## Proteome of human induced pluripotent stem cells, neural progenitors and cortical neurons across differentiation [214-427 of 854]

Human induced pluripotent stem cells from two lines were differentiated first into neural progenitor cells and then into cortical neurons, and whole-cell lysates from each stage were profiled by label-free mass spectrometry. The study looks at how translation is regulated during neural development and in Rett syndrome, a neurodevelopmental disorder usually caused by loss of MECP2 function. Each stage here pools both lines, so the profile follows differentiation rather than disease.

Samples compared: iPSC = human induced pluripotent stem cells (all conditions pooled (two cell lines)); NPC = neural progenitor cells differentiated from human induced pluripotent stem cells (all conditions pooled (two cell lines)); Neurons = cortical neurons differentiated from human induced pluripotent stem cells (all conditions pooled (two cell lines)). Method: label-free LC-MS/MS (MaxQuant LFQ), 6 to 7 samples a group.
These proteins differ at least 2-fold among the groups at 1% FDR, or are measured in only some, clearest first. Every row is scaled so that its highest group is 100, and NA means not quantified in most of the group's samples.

* Prolyl endopeptidase-like (PREPL) | iPSC = 18, NPC = 20, Neurons = 100
* Heterogeneous nuclear ribonucleoprotein U-like protein 2 (HNRNPUL2) | iPSC = 24, NPC = 77, Neurons = 100
* Solute carrier family 2, facilitated glucose transporter member 1 (SLC2A1) | iPSC = 100, NPC = 38, Neurons = 9
* CD166 antigen (ALCAM) | iPSC = 10, NPC = 12, Neurons = 100
* Vacuolar protein sorting-associated protein 29 (VPS29) | iPSC = 18, NPC = 45, Neurons = 100
* Glutamine--fructose-6-phosphate aminotransferase [isomerizing] 1 (GFPT1) | iPSC = 100, NPC = 17, Neurons = 13
* Prolyl 4-hydroxylase subunit alpha-1 (P4HA1) | iPSC = 15, NPC = 100, Neurons = 34
* Jupiter microtubule associated homolog 1 (JPT1) | iPSC = 12, NPC = 49, Neurons = 100
* Synaptosomal-associated protein 25 (SNAP25) | iPSC = NA, NPC = 10, Neurons = 100
* Alpha-centractin (ACTR1A) | iPSC = 27, NPC = 49, Neurons = 100
* Non-selective voltage-gated ion channel VDAC1 (VDAC1) | iPSC = 30, NPC = 44, Neurons = 100
* ELAV-like protein 3 (ELAVL3) | iPSC = NA, NPC = 18, Neurons = 100
* Gelsolin (GSN) | iPSC = 26, NPC = 100, Neurons = 21
* Coxsackievirus and adenovirus receptor (CXADR) | iPSC = 7, NPC = 9, Neurons = 100
* Platelet-activating factor acetylhydrolase IB subunit alpha2 (PAFAH1B2) | iPSC = 25, NPC = 50, Neurons = 100
* Acylamino-acid-releasing enzyme (APEH) | iPSC = 100, NPC = 72, Neurons = 16
* Ornithine aminotransferase, mitochondrial (OAT) | iPSC = 100, NPC = 19, Neurons = 38
* Poly [ADP-ribose] polymerase 1 (PARP1) | iPSC = 100, NPC = 89, Neurons = 22
* Guanine nucleotide-binding protein G(s) subunit alpha isoforms short (GNAS) | iPSC = 11, NPC = 25, Neurons = 100
* ATP-dependent 6-phosphofructokinase, platelet type (PFKP) | iPSC = 100, NPC = 16, Neurons = 29
* Neural cell adhesion molecule L1 (L1CAM) | iPSC = 12, NPC = 12, Neurons = 100
* Zinc finger protein 428 (ZNF428) | iPSC = 13, NPC = 32, Neurons = 100
* DNA mismatch repair protein Msh6 (MSH6) | iPSC = 100, NPC = 21, Neurons = 9
* Proline-rich protein 36 (PRR36) | iPSC = 19, NPC = 18, Neurons = 100
* Thymosin beta-4 (TMSB4X) | iPSC = 15, NPC = 100, Neurons = 80
* Tight junction protein 1 (TJP1) | iPSC = 100, NPC = 85, Neurons = 16
* Ras-related protein Rab-2A (RAB2A) | iPSC = 20, NPC = 24, Neurons = 100
* Protein dpy-30 homolog (DPY30) | iPSC = 18, NPC = 58, Neurons = 100
* 14-3-3 protein gamma (YWHAG) | iPSC = 28, NPC = 34, Neurons = 100
* ADP-ribosylation factor-like protein 8A (ARL8A/ARL8B) | iPSC = 11, NPC = 13, Neurons = 100
* N(G),N(G)-dimethylarginine dimethylaminohydrolase 1 (DDAH1) | iPSC = 24, NPC = 100, Neurons = 92
* Thymosin beta-15B (TMSB15B/TMSB15A) | iPSC = 9, NPC = 100, Neurons = 64
* CTP synthase 2 (CTPS2) | iPSC = 100, NPC = 38, Neurons = 22
* Plectin (PLEC) | iPSC = 9, NPC = 100, Neurons = 11
* Twinfilin-1 (TWF1) | iPSC = 21, NPC = 100, Neurons = 40
* Cathepsin D (CTSD) | iPSC = 54, NPC = 22, Neurons = 100
* DAZ-associated protein 1 (DAZAP1) | iPSC = 100, NPC = 25, Neurons = 38
* V-type proton ATPase subunit D (ATP6V1D) | iPSC = 18, NPC = 19, Neurons = 100
* ATP synthase peripheral stalk subunit OSCP, mitochondrial (ATP5PO) | iPSC = 15, NPC = 29, Neurons = 100
* Bifunctional phosphoribosylaminoimidazole carboxylase/phosphoribosylaminoimidazole succinocarboxamide synthetase (PAICS) | iPSC = 100, NPC = 54, Neurons = 18
* Aldehyde dehydrogenase X, mitochondrial (ALDH1B1) | iPSC = 100, NPC = 32, Neurons = 25
* Small ribosomal subunit protein uS14 (RPS29) | iPSC = 100, NPC = 42, Neurons = 17
* Coronin-1C (CORO1C) | iPSC = 31, NPC = 92, Neurons = 100
* Dynein light chain 2, cytoplasmic (DYNLL2/DYNLL1) | iPSC = 19, NPC = 23, Neurons = 100
* Heterogeneous nuclear ribonucleoprotein H2 (HNRNPH2) | iPSC = 20, NPC = 37, Neurons = 100
* Protein LZIC (LZIC) | iPSC = 18, NPC = 69, Neurons = 100
* DNA replication licensing factor MCM7 (MCM7) | iPSC = 100, NPC = 42, Neurons = 8
* High mobility group protein HMG-I/HMG-Y (HMGA1) | iPSC = 100, NPC = 14, Neurons = 58
* Nucleosome assembly protein 1-like 1 (NAP1L1) | iPSC = 100, NPC = 95, Neurons = 32
* Triple functional domain protein (TRIO) | iPSC = 11, NPC = NA, Neurons = 100
* Glucose 1,6-bisphosphate synthase (PGM2L1) | iPSC = 14, NPC = 8, Neurons = 100
* Septin-11 (SEPTIN11) | iPSC = 25, NPC = 100, Neurons = 76
* ATP-dependent RNA helicase DDX18 (DDX18) | iPSC = 100, NPC = 19, Neurons = 8
* RNA-binding protein Raly (RALY) | iPSC = 18, NPC = 100, Neurons = 82
* ATP-binding cassette sub-family E member 1 (ABCE1) | iPSC = 100, NPC = 28, Neurons = 17
* V-type proton ATPase catalytic subunit A (ATP6V1A) | iPSC = 31, NPC = 34, Neurons = 100
* Peroxiredoxin-2 (PRDX2) | iPSC = 28, NPC = 72, Neurons = 100
* SERPINE1 mRNA-binding protein 1 (SERBP1) | iPSC = 100, NPC = 60, Neurons = 23
* Syntaxin-7 (STX7) | iPSC = 18, NPC = 26, Neurons = 100
* Eukaryotic translation initiation factor 2 subunit 3 (EIF2S3/EIF2S3B) | iPSC = 100, NPC = 53, Neurons = 22
* Protein tweety homolog 3 (TTYH3) | iPSC = 8, NPC = 25, Neurons = 100
* Adenylosuccinate lyase (ADSL) | iPSC = 100, NPC = 34, Neurons = 19
* Myosin regulatory light polypeptide 9 (MYL9) | iPSC = 63, NPC = 100, Neurons = 9
* Profilin-2 (PFN2) | iPSC = 18, NPC = 89, Neurons = 100
* Guanine nucleotide-binding protein G(I)/G(S)/G(T) subunit beta-1 (GNB1) | iPSC = 26, NPC = 51, Neurons = 100
* PDZ and LIM domain protein 1 (PDLIM1) | iPSC = 100, NPC = 25, Neurons = NA
* Telomeric repeat-binding factor 2-interacting protein 1 (TERF2IP) | iPSC = 18, NPC = 41, Neurons = 100
* Ribosome biogenesis protein WDR12 (WDR12) | iPSC = 100, NPC = 21, Neurons = NA
* Mitochondrial import inner membrane translocase subunit TIM50 (TIMM50) | iPSC = 100, NPC = 29, Neurons = 16
* Band 4.1-like protein 1 (EPB41L1) | iPSC = 14, NPC = 13, Neurons = 100
* Large ribosomal subunit protein eL31 (RPL31) | iPSC = 100, NPC = 46, Neurons = 22
* Neurolysin, mitochondrial (NLN) | iPSC = 100, NPC = 16, Neurons = 32
* V-type proton ATPase subunit H (ATP6V1H) | iPSC = 14, NPC = 10, Neurons = 100
* V-type proton ATPase subunit F (ATP6V1F) | iPSC = 21, NPC = 49, Neurons = 100
* Putative phospholipase B-like 2 (PLBD2) | iPSC = 16, NPC = 26, Neurons = 100
* Prefoldin subunit 5 (PFDN5) | iPSC = 13, NPC = 66, Neurons = 100
* GTP:AMP phosphotransferase AK3, mitochondrial (AK3) | iPSC = 23, NPC = 92, Neurons = 100
* Myosin light polypeptide 6 (MYL6) | iPSC = 60, NPC = 100, Neurons = 27
* Histone H1.10 (H1-10) | iPSC = 14, NPC = 100, Neurons = 94
* Oxygen-regulated protein 1 (RP1) | iPSC = NA, NPC = 100, Neurons = 19
* Large ribosomal subunit protein uL10 (RPLP0) | iPSC = 100, NPC = 60, Neurons = 36
* Carbonic anhydrase 2 (CA2) | iPSC = 11, NPC = 100, Neurons = 30
* Nuclear pore complex protein Nup93 (NUP93) | iPSC = 100, NPC = 29, Neurons = 16
* Exosome RNA helicase MTR4 (MTREX) | iPSC = 100, NPC = 32, Neurons = 22
* Aldo-keto reductase family 1 member C1 (AKR1C1) | iPSC = 14, NPC = NA, Neurons = 100
* Tubulin alpha-1B chain (TUBA1B) | iPSC = 23, NPC = 38, Neurons = 100
* Large ribosomal subunit protein uL18 (RPL5) | iPSC = 100, NPC = 50, Neurons = 32
* ATP synthase F(1) complex subunit gamma, mitochondrial (ATP5F1C) | iPSC = 22, NPC = 45, Neurons = 100
* Synaptic vesicle membrane protein VAT-1 homolog (VAT1) | iPSC = 61, NPC = 21, Neurons = 100
* H/ACA ribonucleoprotein complex subunit DKC1 (DKC1) | iPSC = 100, NPC = 18, Neurons = 45
* Peptidyl-prolyl cis-trans isomerase FKBP10 (FKBP10) | iPSC = 84, NPC = 100, Neurons = 15
* Inositol-3-phosphate synthase 1 (ISYNA1) | iPSC = 82, NPC = 100, Neurons = 22
* Dynactin subunit 3 (DCTN3) | iPSC = 20, NPC = 87, Neurons = 100
* 1-phosphatidylinositol 4,5-bisphosphate phosphodiesterase beta-3 (PLCB3) | iPSC = 100, NPC = 22, Neurons = NA
* Ribosome-binding protein 1 (RRBP1) | iPSC = 100, NPC = 34, Neurons = 17
* Peroxiredoxin-5, mitochondrial (PRDX5) | iPSC = 28, NPC = 44, Neurons = 100
* Importin subunit beta-1 (KPNB1) | iPSC = 100, NPC = 78, Neurons = 32
* Guanine nucleotide-binding protein G(I)/G(S)/G(T) subunit beta-2 (GNB2) | iPSC = 30, NPC = 66, Neurons = 100
* Acetyl-CoA acetyltransferase, cytosolic (ACAT2) | iPSC = 23, NPC = 83, Neurons = 100
* MARCKS-related protein (MARCKSL1) | iPSC = 25, NPC = 13, Neurons = 100
* Nucleolin (NCL) | iPSC = 100, NPC = 65, Neurons = 29
* Prenylcysteine oxidase 1 (PCYOX1) | iPSC = 21, NPC = 19, Neurons = 100
* V-type proton ATPase subunit G 1 (ATP6V1G1) | iPSC = 21, NPC = 30, Neurons = 100
* Deoxyuridine 5'-triphosphate nucleotidohydrolase, mitochondrial (DUT) | iPSC = 100, NPC = 66, Neurons = 20
* Septin-9 (SEPTIN9) | iPSC = 73, NPC = 100, Neurons = 29
* Pyridoxal kinase (PDXK) | iPSC = 25, NPC = 26, Neurons = 100
* Adenosine 5'-monophosphoramidase HINT1 (HINT1) | iPSC = 24, NPC = 40, Neurons = 100
* Mitochondrial 2-oxoglutarate/malate carrier protein (SLC25A11) | iPSC = 21, NPC = 34, Neurons = 100
* Annexin A2 (ANXA2/ANXA2P2) | iPSC = 30, NPC = 100, Neurons = 27
* 6-phosphogluconolactonase (PGLS) | iPSC = 26, NPC = 46, Neurons = 100
* CUGBP Elav-like family member 4 (CELF4) | iPSC = 14, NPC = NA, Neurons = 100
* Extended synaptotagmin-1 (ESYT1) | iPSC = 100, NPC = 67, Neurons = 22
* Large ribosomal subunit protein eL22 (RPL22) | iPSC = 100, NPC = 68, Neurons = 28
* Aldehyde dehydrogenase, mitochondrial (ALDH2) | iPSC = 36, NPC = 31, Neurons = 100
* Caldesmon (CALD1) | iPSC = 73, NPC = 100, Neurons = 22
* Heat shock protein 75 kDa, mitochondrial (TRAP1) | iPSC = 100, NPC = 48, Neurons = 31
* NADH dehydrogenase [ubiquinone] 1 alpha subcomplex subunit 8 (NDUFA8) | iPSC = 19, NPC = 30, Neurons = 100
* Myosin regulatory light chain 12A (MYL12A/MYL12B) | iPSC = 41, NPC = 100, Neurons = 31
* Eukaryotic translation initiation factor 3 subunit K (EIF3K) | iPSC = 100, NPC = 49, Neurons = 23
* Guanine nucleotide-binding protein G(i) subunit alpha-1 (GNAI1) | iPSC = NA, NPC = 18, Neurons = 100
* Ras-related protein Rab-14 (RAB14) | iPSC = 21, NPC = 33, Neurons = 100
* Small nuclear ribonucleoprotein F (SNRPF) | iPSC = 100, NPC = 58, Neurons = 30
* Nucleobindin-2 (NUCB2) | iPSC = 23, NPC = 68, Neurons = 100
* High mobility group protein B2 (HMGB2) | iPSC = 43, NPC = 100, Neurons = 21
* Liprin-alpha-3 (PPFIA3) | iPSC = 27, NPC = 38, Neurons = 100
* SH3 domain-binding glutamic acid-rich-like protein 3 (SH3BGRL3) | iPSC = 28, NPC = 75, Neurons = 100
* SPARC (SPARC) | iPSC = 25, NPC = 100, Neurons = 37
* Actin-related protein 2/3 complex subunit 1A (ARPC1A) | iPSC = 25, NPC = 43, Neurons = 100
* Dipeptidyl peptidase 1 (CTSC) | iPSC = 100, NPC = 11, Neurons = NA
* Filamin-C (FLNC) | iPSC = 17, NPC = 100, Neurons = 14
* Haloacid dehalogenase-like hydrolase domain-containing protein 2 (HDHD2) | iPSC = 25, NPC = 31, Neurons = 100
* Small ubiquitin-related modifier 1 (SUMO1) | iPSC = 100, NPC = 75, Neurons = 24
* Tubulin-folding cofactor B (TBCB) | iPSC = 30, NPC = 69, Neurons = 100
* Dynein light chain Tctex-type 1 (DYNLT1) | iPSC = 25, NPC = 51, Neurons = 100
* Acidic leucine-rich nuclear phosphoprotein 32 family member E (ANP32E) | iPSC = 30, NPC = 100, Neurons = 14
* Selenide, water dikinase 1 (SEPHS1) | iPSC = 100, NPC = 32, Neurons = 40
* GMP synthase [glutamine-hydrolyzing] (GMPS) | iPSC = 100, NPC = 69, Neurons = 32
* Quinone oxidoreductase (CRYZ) | iPSC = 66, NPC = 100, Neurons = 26
* Ubiquitin-like FUBI-ribosomal protein eS30 fusion protein (FAU) | iPSC = 11, NPC = 72, Neurons = 100
* Monocarboxylate transporter 1 (SLC16A1) | iPSC = 100, NPC = 13, Neurons = NA
* Short coiled-coil protein (SCOC) | iPSC = 25, NPC = 100, Neurons = 81
* Prosaposin (PSAP) | iPSC = 37, NPC = 67, Neurons = 100
* CCAAT/enhancer-binding protein zeta (CEBPZ) | iPSC = 100, NPC = 25, Neurons = 18
* Poly(U)-binding-splicing factor PUF60 (PUF60) | iPSC = 71, NPC = 100, Neurons = 36
* Staphylococcal nuclease domain-containing protein 1 (SND1) | iPSC = 100, NPC = 47, Neurons = 32
* Nucleolar protein 16 (NOP16) | iPSC = 100, NPC = 20, Neurons = NA
* Annexin A3 (ANXA3) | iPSC = 100, NPC = 25, Neurons = 17
* Protein disulfide-isomerase A4 (PDIA4) | iPSC = 72, NPC = 100, Neurons = 31
* Flotillin-1 (FLOT1) | iPSC = 21, NPC = 100, Neurons = 34
* Sodium/potassium-transporting ATPase subunit alpha-1 (ATP1A1) | iPSC = 100, NPC = 22, Neurons = 20
* Small ribosomal subunit protein eS1 (RPS3A) | iPSC = 100, NPC = 54, Neurons = 37
* Transcription elongation factor A protein 1 (TCEA1) | iPSC = 100, NPC = 87, Neurons = 26
* RNA cytosine C(5)-methyltransferase NSUN2 (NSUN2) | iPSC = 100, NPC = 35, Neurons = 24
* Serpin H1 (SERPINH1) | iPSC = 67, NPC = 100, Neurons = 26
* L-aminoadipate-semialdehyde dehydrogenase-phosphopantetheinyl transferase (AASDHPPT) | iPSC = 26, NPC = 36, Neurons = 100
* Actin-binding LIM protein 1 (ABLIM1) | iPSC = 11, NPC = 18, Neurons = 100
* MAP7 domain-containing protein 1 (MAP7D1) | iPSC = 19, NPC = 63, Neurons = 100
* Prefoldin subunit 1 (PFDN1) | iPSC = 23, NPC = 100, Neurons = 97
* Kinesin-like protein KIF21A (KIF21A) | iPSC = 23, NPC = 36, Neurons = 100
* Hippocalcin-like protein 1 (HPCAL1) | iPSC = 26, NPC = 100, Neurons = 81
* COP9 signalosome complex subunit 5 (COPS5) | iPSC = 27, NPC = 42, Neurons = 100
* Alpha-enolase (ENO1) | iPSC = 98, NPC = 100, Neurons = 38
* Transketolase (TKT) | iPSC = 100, NPC = 50, Neurons = 38
* Mitochondrial Rho GTPase 1 (RHOT1) | iPSC = 22, NPC = 15, Neurons = 100
* Splicing factor 3A subunit 3 (SF3A3) | iPSC = 100, NPC = 88, Neurons = 41
* Lysosome-associated membrane glycoprotein 1 (LAMP1) | iPSC = 26, NPC = 43, Neurons = 100
* Mitochondrial fission regulator 1-like (MTFR1L) | iPSC = 15, NPC = 42, Neurons = 100
* Threonine--tRNA ligase 1, cytoplasmic (TARS1) | iPSC = 100, NPC = 22, Neurons = 26
* Glycogen phosphorylase, liver form (PYGL) | iPSC = 74, NPC = 19, Neurons = 100
* Protein phosphatase 1G (PPM1G) | iPSC = 100, NPC = 62, Neurons = 30
* DNA mismatch repair protein Msh2 (MSH2) | iPSC = 100, NPC = 37, Neurons = 21
* Protein phosphatase 1 regulatory subunit 7 (PPP1R7) | iPSC = 30, NPC = 77, Neurons = 100
* Myosin-9 (MYH9) | iPSC = 94, NPC = 100, Neurons = 41
* Reticulocalbin-2 (RCN2) | iPSC = 33, NPC = 100, Neurons = 86
* Radixin (RDX) | iPSC = 39, NPC = 100, Neurons = 32
* Guanine nucleotide-binding protein-like 1 (GNL1) | iPSC = 21, NPC = 16, Neurons = 100
* Glutathione S-transferase 3, mitochondrial (MGST3) | iPSC = 14, NPC = 44, Neurons = 100
* Gamma-glutamyl hydrolase (GGH) | iPSC = 28, NPC = 41, Neurons = 100
* Protein NipSnap homolog 1 (NIPSNAP1) | iPSC = 37, NPC = 44, Neurons = 100
* Phenylalanine--tRNA ligase beta subunit (FARSB) | iPSC = 100, NPC = 25, Neurons = 95
* Homeobox protein Meis2 (MEIS2) | iPSC = NA, NPC = 13, Neurons = 100
* Eukaryotic translation initiation factor 3 subunit M (EIF3M) | iPSC = 100, NPC = 56, Neurons = 25
* S-adenosylmethionine synthase isoform type-2 (MAT2A) | iPSC = 100, NPC = 79, Neurons = 34
* Insulin-like growth factor 2 mRNA-binding protein 1 (IGF2BP1) | iPSC = 71, NPC = 100, Neurons = 29
* Cyclin-dependent kinase 6 (CDK6) | iPSC = 26, NPC = 100, Neurons = 36
* Mesencephalic astrocyte-derived neurotrophic factor (MANF) | iPSC = 25, NPC = 100, Neurons = 43
* Reticulocalbin-1 (RCN1) | iPSC = 27, NPC = 100, Neurons = 35
* Programmed cell death 6-interacting protein (PDCD6IP) | iPSC = 100, NPC = 37, Neurons = 32
* Succinate--CoA ligase [ADP-forming] subunit beta, mitochondrial (SUCLA2) | iPSC = 35, NPC = 34, Neurons = 100
* Mitochondrial import inner membrane translocase subunit Tim8 B (TIMM8B) | iPSC = 100, NPC = 31, Neurons = 26
* MKI67 FHA domain-interacting nucleolar phosphoprotein (NIFK) | iPSC = 100, NPC = 40, Neurons = 25
* Non-selective voltage-gated ion channel VDAC2 (VDAC2) | iPSC = 40, NPC = 46, Neurons = 100
* Cytoplasmic dynein 1 light intermediate chain 2 (DYNC1LI2) | iPSC = 27, NPC = 100, Neurons = 92
* GTPase KRas (KRAS/HRAS) | iPSC = 38, NPC = 32, Neurons = 100
* Far upstream element-binding protein 3 (FUBP3) | iPSC = 74, NPC = 100, Neurons = 24
* Glypican-2 (GPC2) | iPSC = 40, NPC = 19, Neurons = 100
* Prefoldin subunit 3 (VBP1) | iPSC = 21, NPC = 58, Neurons = 100
* 14-3-3 protein beta/alpha (YWHAB) | iPSC = 50, NPC = 36, Neurons = 100
* 4-aminobutyrate aminotransferase, mitochondrial (ABAT) | iPSC = NA, NPC = 41, Neurons = 100
* Large ribosomal subunit protein eL18 (RPL18) | iPSC = 100, NPC = 39, Neurons = 41
* Palladin (PALLD) | iPSC = 20, NPC = 100, Neurons = 49
* ADP-ribosylation factor-like protein 3 (ARL3) | iPSC = 34, NPC = 86, Neurons = 100
* Proteasome activator complex subunit 1 (PSME1) | iPSC = 55, NPC = 100, Neurons = 35
* Cofilin-1 (CFL1) | iPSC = 36, NPC = 79, Neurons = 100
* Metallothionein-1X (MT1X/MT1G/MT2A/…) | iPSC = 100, NPC = 41, Neurons = 19
* Protein NipSnap homolog 2 (NIPSNAP2) | iPSC = 19, NPC = 43, Neurons = 100
* Fatty acid-binding protein 5 (FABP5) | iPSC = 100, NPC = 69, Neurons = 26
* Small ribosomal subunit protein uS3 (RPS3) | iPSC = 100, NPC = 49, Neurons = 39
* Ubiquitin-fold modifier 1 (UFM1) | iPSC = 26, NPC = 44, Neurons = 100
* Histone-binding protein RBBP7 (RBBP7) | iPSC = 100, NPC = 98, Neurons = 38
* Large ribosomal subunit protein uL16 (RPL10) | iPSC = 100, NPC = 48, Neurons = 35
* Protein O-GlcNAcase (OGA) | iPSC = 61, NPC = 34, Neurons = 100
* Kinesin-like protein KIF21B (KIF21B) | iPSC = 20, NPC = NA, Neurons = 100
* Lysophosphatidylcholine acyltransferase 1 (LPCAT1) | iPSC = 100, NPC = 18, Neurons = 34